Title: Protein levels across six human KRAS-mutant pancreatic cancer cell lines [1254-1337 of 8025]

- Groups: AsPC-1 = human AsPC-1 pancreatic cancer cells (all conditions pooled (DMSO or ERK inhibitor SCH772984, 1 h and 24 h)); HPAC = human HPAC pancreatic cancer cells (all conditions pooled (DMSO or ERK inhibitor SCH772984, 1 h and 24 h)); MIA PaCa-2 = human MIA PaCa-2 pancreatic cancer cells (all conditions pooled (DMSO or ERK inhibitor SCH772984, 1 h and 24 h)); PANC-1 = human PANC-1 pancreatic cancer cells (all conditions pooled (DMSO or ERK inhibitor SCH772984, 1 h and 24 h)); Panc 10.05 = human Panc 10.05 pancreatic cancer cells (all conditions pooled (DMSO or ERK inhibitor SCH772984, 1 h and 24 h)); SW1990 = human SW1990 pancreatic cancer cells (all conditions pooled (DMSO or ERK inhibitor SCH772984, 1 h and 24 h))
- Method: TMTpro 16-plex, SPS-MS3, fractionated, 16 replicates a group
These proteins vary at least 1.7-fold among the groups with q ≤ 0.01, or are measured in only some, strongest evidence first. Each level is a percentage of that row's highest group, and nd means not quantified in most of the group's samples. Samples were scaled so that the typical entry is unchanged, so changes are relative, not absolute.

- PHF21A (PHD finger protein 21A) | AsPC-1 = 26, HPAC = nd, MIA PaCa-2 = 100, PANC-1 = 99, Panc 10.05 = 13, SW1990 = 4
- SLC35F2 (Solute carrier family 35 member F2) | AsPC-1 = 20, HPAC = 45, MIA PaCa-2 = 11, PANC-1 = 100, Panc 10.05 = 14, SW1990 = 4
- TMCC1 (Transmembrane and coiled-coil domains protein 1) | AsPC-1 = 4, HPAC = 24, MIA PaCa-2 = 4, PANC-1 = 29, Panc 10.05 = 60, SW1990 = 100
- AGPAT4 (1-acyl-sn-glycerol-3-phosphate acyltransferase delta) | AsPC-1 = 4, HPAC = nd, MIA PaCa-2 = nd, PANC-1 = 100, Panc 10.05 = nd, SW1990 = 18
- CCNDBP1 (Cyclin-D1-binding protein 1) | AsPC-1 = 36, HPAC = 4, MIA PaCa-2 = 39, PANC-1 = 73, Panc 10.05 = 100, SW1990 = 26
- C1orf198 (Uncharacterized protein C1orf198) | AsPC-1 = 33, HPAC = 20, MIA PaCa-2 = 25, PANC-1 = 100, Panc 10.05 = 4, SW1990 = 43
- PRMT7 (Protein arginine N-methyltransferase 7) | AsPC-1 = 4, HPAC = 26, MIA PaCa-2 = 100, PANC-1 = 30, Panc 10.05 = 26, SW1990 = 21
- UBE2L6 (Ubiquitin/ISG15-conjugating enzyme E2 L6) | AsPC-1 = 4, HPAC = 7, MIA PaCa-2 = 44, PANC-1 = 12, Panc 10.05 = 100, SW1990 = 49
- TEPSIN (AP-4 complex accessory subunit Tepsin) | AsPC-1 = 4, HPAC = nd, MIA PaCa-2 = 9, PANC-1 = 17, Panc 10.05 = nd, SW1990 = 100
- PLD1 (Phospholipase D1) | AsPC-1 = 100, HPAC = 26, MIA PaCa-2 = nd, PANC-1 = 14, Panc 10.05 = nd, SW1990 = 4
- RBFA (Putative ribosome-binding factor A, mitochondrial) | AsPC-1 = 4, HPAC = 100, MIA PaCa-2 = 70, PANC-1 = 57, Panc 10.05 = nd, SW1990 = 5
- DDX59 (Probable ATP-dependent RNA helicase DDX59) | AsPC-1 = 71, HPAC = 100, MIA PaCa-2 = 27, PANC-1 = 25, Panc 10.05 = 4, SW1990 = 14
- PICK1 (PRKCA-binding protein) | AsPC-1 = nd, HPAC = 100, MIA PaCa-2 = nd, PANC-1 = 4, Panc 10.05 = 76, SW1990 = nd
- MORC3 (MORC family CW-type zinc finger protein 3) | AsPC-1 = 21, HPAC = 4, MIA PaCa-2 = 100, PANC-1 = 26, Panc 10.05 = 9, SW1990 = 18
- CSNK1E (Casein kinase I isoform epsilon) | AsPC-1 = 4, HPAC = 100, MIA PaCa-2 = 36, PANC-1 = 36, Panc 10.05 = 11, SW1990 = 40
- LIN9 (Protein lin-9 homolog) | AsPC-1 = 82, HPAC = 31, MIA PaCa-2 = 18, PANC-1 = 88, Panc 10.05 = 100, SW1990 = 4
- C6orf89 (Bombesin receptor-activated protein C6orf89) | AsPC-1 = 5, HPAC = 9, MIA PaCa-2 = nd, PANC-1 = 4, Panc 10.05 = 54, SW1990 = 100
- CHMP7 (Charged multivesicular body protein 7) | AsPC-1 = 34, HPAC = 13, MIA PaCa-2 = 23, PANC-1 = 11, Panc 10.05 = 4, SW1990 = 100
- NRGN (Neurogranin) | AsPC-1 = nd, HPAC = 100, MIA PaCa-2 = 4, PANC-1 = 42, Panc 10.05 = 61, SW1990 = 68
- CLN3 (Battenin) | AsPC-1 = nd, HPAC = 100, MIA PaCa-2 = 46, PANC-1 = 15, Panc 10.05 = 28, SW1990 = 4
- DDX49 (Probable ATP-dependent RNA helicase DDX49) | AsPC-1 = 41, HPAC = 4, MIA PaCa-2 = 100, PANC-1 = 24, Panc 10.05 = 57, SW1990 = 41
- RNF216 (E3 ubiquitin-protein ligase RNF216) | AsPC-1 = nd, HPAC = nd, MIA PaCa-2 = 100, PANC-1 = 82, Panc 10.05 = 41, SW1990 = 4
- ANKRD10 (Ankyrin repeat domain-containing protein 10) | AsPC-1 = nd, HPAC = 7, MIA PaCa-2 = nd, PANC-1 = nd, Panc 10.05 = 4, SW1990 = 100
- ITGB8 (Integrin beta-8) | AsPC-1 = 100, HPAC = 8, MIA PaCa-2 = nd, PANC-1 = 4, Panc 10.05 = nd, SW1990 = 6
- MPP1 (55 kDa erythrocyte membrane protein) | AsPC-1 = 79, HPAC = nd, MIA PaCa-2 = 12, PANC-1 = 100, Panc 10.05 = 4, SW1990 = 16
- NFYA (Nuclear transcription factor Y subunit alpha) | AsPC-1 = 67, HPAC = 4, MIA PaCa-2 = 100, PANC-1 = 13, Panc 10.05 = 15, SW1990 = nd
- TBC1D25 (TBC1 domain family member 25) | AsPC-1 = nd, HPAC = nd, MIA PaCa-2 = 62, PANC-1 = 100, Panc 10.05 = 4, SW1990 = 8
- ALS2 (Alsin) | AsPC-1 = 4, HPAC = 98, MIA PaCa-2 = 21, PANC-1 = 100, Panc 10.05 = 7, SW1990 = 37
- PROSER3 (Proline and serine-rich protein 3) | AsPC-1 = 88, HPAC = nd, MIA PaCa-2 = 100, PANC-1 = 4, Panc 10.05 = nd, SW1990 = nd
- MRPS15 (Small ribosomal subunit protein uS15m) | AsPC-1 = 92, HPAC = 60, MIA PaCa-2 = 20, PANC-1 = 88, Panc 10.05 = 4, SW1990 = 100
- BUD23 (18S rRNA (guanine-N(7))-methyltransferase) | AsPC-1 = 68, HPAC = 4, MIA PaCa-2 = 100, PANC-1 = 21, Panc 10.05 = 14, SW1990 = 18
- ZDHHC3 (Palmitoyltransferase ZDHHC3) | AsPC-1 = 70, HPAC = 100, MIA PaCa-2 = nd, PANC-1 = 21, Panc 10.05 = nd, SW1990 = 4
- STARD13 (StAR-related lipid transfer protein 13) | AsPC-1 = 9, HPAC = 9, MIA PaCa-2 = nd, PANC-1 = nd, Panc 10.05 = 4, SW1990 = 100
- KPTN (KICSTOR complex protein kaptin) | AsPC-1 = 5, HPAC = 100, MIA PaCa-2 = 64, PANC-1 = 38, Panc 10.05 = 18, SW1990 = 4
- MFN2 (Mitofusin-2) | AsPC-1 = 46, HPAC = 18, MIA PaCa-2 = 100, PANC-1 = 44, Panc 10.05 = 4, SW1990 = 17
- EDEM2 (ER degradation-enhancing alpha-mannosidase-like protein 2) | AsPC-1 = 27, HPAC = nd, MIA PaCa-2 = 4, PANC-1 = 15, Panc 10.05 = 38, SW1990 = 100
- SPTA1 (Spectrin alpha chain, erythrocytic 1) | AsPC-1 = 100, HPAC = 10, MIA PaCa-2 = 4, PANC-1 = 7, Panc 10.05 = 7, SW1990 = 4
- UBTD2 (Ubiquitin domain-containing protein 2) | AsPC-1 = 11, HPAC = 17, MIA PaCa-2 = 8, PANC-1 = 100, Panc 10.05 = 4, SW1990 = 28
- SLC25A33 (Solute carrier family 25 member 33) | AsPC-1 = nd, HPAC = 100, MIA PaCa-2 = 50, PANC-1 = 43, Panc 10.05 = 9, SW1990 = 4
- KIAA0930 (Uncharacterized protein KIAA0930) | AsPC-1 = 77, HPAC = 80, MIA PaCa-2 = 18, PANC-1 = 4, Panc 10.05 = nd, SW1990 = 100
- RHBDF2 (Inactive rhomboid protein 2) | AsPC-1 = 100, HPAC = 4, MIA PaCa-2 = 12, PANC-1 = 54, Panc 10.05 = nd, SW1990 = 9
- NEB (Nebulin) | AsPC-1 = nd, HPAC = 17, MIA PaCa-2 = 12, PANC-1 = 100, Panc 10.05 = 99, SW1990 = 4
- BECN1 (Beclin-1) | AsPC-1 = 100, HPAC = 4, MIA PaCa-2 = 90, PANC-1 = 24, Panc 10.05 = 6, SW1990 = 46
- FAM169A (Soluble lamin-associated protein of 75 kDa) | AsPC-1 = 4, HPAC = 38, MIA PaCa-2 = 52, PANC-1 = 100, Panc 10.05 = 13, SW1990 = 7
- KLHL22 (Kelch-like protein 22) | AsPC-1 = nd, HPAC = 22, MIA PaCa-2 = 6, PANC-1 = 4, Panc 10.05 = nd, SW1990 = 100
- ASB9 (Ankyrin repeat and SOCS box protein 9) | AsPC-1 = nd, HPAC = 4, MIA PaCa-2 = 100, PANC-1 = 64, Panc 10.05 = nd, SW1990 = 32
- MTM1 (Myotubularin) | AsPC-1 = 100, HPAC = 7, MIA PaCa-2 = 48, PANC-1 = 20, Panc 10.05 = 4, SW1990 = 16
- COX11 (Cytochrome c oxidase assembly protein COX11, mitochondrial) | AsPC-1 = 4, HPAC = nd, MIA PaCa-2 = 100, PANC-1 = 10, Panc 10.05 = nd, SW1990 = 14
- RFT1 (Man(5)GlcNAc(2)-PP-dolichol translocation protein RFT1) | AsPC-1 = 100, HPAC = 94, MIA PaCa-2 = 67, PANC-1 = 33, Panc 10.05 = 4, SW1990 = 31
- CYBA (Cytochrome b-245 light chain) | AsPC-1 = 100, HPAC = 76, MIA PaCa-2 = 49, PANC-1 = 4, Panc 10.05 = 84, SW1990 = 35
- ZNF318 (Zinc finger protein 318) | AsPC-1 = 4, HPAC = 33, MIA PaCa-2 = 21, PANC-1 = 100, Panc 10.05 = 33, SW1990 = 35
- SARAF (Store-operated calcium entry-associated regulatory factor) | AsPC-1 = 100, HPAC = 59, MIA PaCa-2 = 27, PANC-1 = nd, Panc 10.05 = 4, SW1990 = 6
- RNLS (Renalase) | AsPC-1 = nd, HPAC = 100, MIA PaCa-2 = 4, PANC-1 = 5, Panc 10.05 = 24, SW1990 = nd
- SEC14L2 (SEC14-like protein 2) | AsPC-1 = 100, HPAC = 50, MIA PaCa-2 = 19, PANC-1 = 4, Panc 10.05 = 9, SW1990 = 39
- TIMM17A (Mitochondrial import inner membrane translocase subunit Tim17-A) | AsPC-1 = 4, HPAC = 89, MIA PaCa-2 = 100, PANC-1 = 85, Panc 10.05 = 9, SW1990 = 20
- CARD11 (Caspase recruitment domain-containing protein 11) | AsPC-1 = 10, HPAC = 100, MIA PaCa-2 = nd, PANC-1 = 24, Panc 10.05 = 25, SW1990 = 4
- KRT19 (Keratin, type I cytoskeletal 19) | AsPC-1 = 59, HPAC = 100, MIA PaCa-2 = 4, PANC-1 = 10, Panc 10.05 = 51, SW1990 = 29
- KYNU (Kynureninase) | AsPC-1 = 99, HPAC = nd, MIA PaCa-2 = 4, PANC-1 = nd, Panc 10.05 = nd, SW1990 = 100
- LCOR (Ligand-dependent corepressor) | AsPC-1 = 37, HPAC = 79, MIA PaCa-2 = 4, PANC-1 = 100, Panc 10.05 = 44, SW1990 = 30
- MAFF (Transcription factor MafF) | AsPC-1 = 63, HPAC = 100, MIA PaCa-2 = nd, PANC-1 = 10, Panc 10.05 = nd, SW1990 = 4
- TNFAIP8 (Tumor necrosis factor alpha-induced protein 8) | AsPC-1 = 19, HPAC = 100, MIA PaCa-2 = nd, PANC-1 = 6, Panc 10.05 = 19, SW1990 = 4
- DTX3 (Probable E3 ubiquitin-protein ligase DTX3) | AsPC-1 = nd, HPAC = nd, MIA PaCa-2 = 8, PANC-1 = 4, Panc 10.05 = nd, SW1990 = 100
- SCD5 (Stearoyl-CoA desaturase 5) | AsPC-1 = 4, HPAC = 25, MIA PaCa-2 = 30, PANC-1 = 5, Panc 10.05 = 100, SW1990 = 7
- CEP164 (Centrosomal protein of 164 kDa) | AsPC-1 = 4, HPAC = nd, MIA PaCa-2 = 100, PANC-1 = nd, Panc 10.05 = nd, SW1990 = 66
- MTSS2 (Protein MTSS 2) | AsPC-1 = nd, HPAC = 4, MIA PaCa-2 = 58, PANC-1 = 29, Panc 10.05 = 84, SW1990 = 100
- SIGMAR1 (Sigma non-opioid intracellular receptor 1) | AsPC-1 = 100, HPAC = 28, MIA PaCa-2 = 17, PANC-1 = 4, Panc 10.05 = 9, SW1990 = 29
- HLA-DRA (HLA class II histocompatibility antigen, DR alpha chain) | AsPC-1 = nd, HPAC = nd, MIA PaCa-2 = nd, PANC-1 = nd, Panc 10.05 = 3, SW1990 = 100
- USP54 (Ubiquitin carboxyl-terminal hydrolase 54) | AsPC-1 = 100, HPAC = 14, MIA PaCa-2 = nd, PANC-1 = 9, Panc 10.05 = 4, SW1990 = 7
- CTSH (Pro-cathepsin H) | AsPC-1 = 51, HPAC = 53, MIA PaCa-2 = 4, PANC-1 = 100, Panc 10.05 = 42, SW1990 = 91
- RLIM (E3 ubiquitin-protein ligase RLIM) | AsPC-1 = 28, HPAC = 5, MIA PaCa-2 = 100, PANC-1 = 57, Panc 10.05 = 5, SW1990 = 4
- CHMP5 (Charged multivesicular body protein 5) | AsPC-1 = 100, HPAC = 75, MIA PaCa-2 = 63, PANC-1 = 88, Panc 10.05 = 89, SW1990 = 4
- GEMIN7 (Gem-associated protein 7) | AsPC-1 = nd, HPAC = 13, MIA PaCa-2 = 21, PANC-1 = 100, Panc 10.05 = 4, SW1990 = 4
- ARL2BP (ADP-ribosylation factor-like protein 2-binding protein) | AsPC-1 = 4, HPAC = 10, MIA PaCa-2 = 31, PANC-1 = 17, Panc 10.05 = 100, SW1990 = 38
- NAT14 (Probable N-acetyltransferase 14) | AsPC-1 = 4, HPAC = 82, MIA PaCa-2 = 27, PANC-1 = 100, Panc 10.05 = nd, SW1990 = 43
- CTNNAL1 (Alpha-catulin) | AsPC-1 = 4, HPAC = 100, MIA PaCa-2 = 32, PANC-1 = 37, Panc 10.05 = 34, SW1990 = 19
- TCF7 (Transcription factor 7) | AsPC-1 = 4, HPAC = nd, MIA PaCa-2 = 67, PANC-1 = nd, Panc 10.05 = nd, SW1990 = 100
- PEDS1 (Plasmanylethanolamine desaturase 1) | AsPC-1 = nd, HPAC = 37, MIA PaCa-2 = nd, PANC-1 = 67, Panc 10.05 = 4, SW1990 = 100
- ENTPD6 (Ectonucleoside triphosphate diphosphohydrolase 6) | AsPC-1 = 10, HPAC = 6, MIA PaCa-2 = 100, PANC-1 = 8, Panc 10.05 = 4, SW1990 = nd
- TIMM50 (Mitochondrial import inner membrane translocase subunit TIM50) | AsPC-1 = 11, HPAC = 7, MIA PaCa-2 = 16, PANC-1 = 100, Panc 10.05 = 9, SW1990 = 4
- BID (BH3-interacting domain death agonist) | AsPC-1 = 35, HPAC = 94, MIA PaCa-2 = 100, PANC-1 = 30, Panc 10.05 = 4, SW1990 = 63
- SNRNP48 (U11/U12 small nuclear ribonucleoprotein 48 kDa protein) | AsPC-1 = 4, HPAC = 39, MIA PaCa-2 = 100, PANC-1 = 50, Panc 10.05 = 4, SW1990 = 85
- CEP128 (Centrosomal protein of 128 kDa) | AsPC-1 = 100, HPAC = nd, MIA PaCa-2 = 4, PANC-1 = nd, Panc 10.05 = nd, SW1990 = 22
- TMEM50A (Transmembrane protein 50A) | AsPC-1 = 100, HPAC = 62, MIA PaCa-2 = nd, PANC-1 = 19, Panc 10.05 = nd, SW1990 = 4
- ALDH1L2 (Mitochondrial 10-formyltetrahydrofolate dehydrogenase) | AsPC-1 = nd, HPAC = 4, MIA PaCa-2 = nd, PANC-1 = 100, Panc 10.05 = nd, SW1990 = 97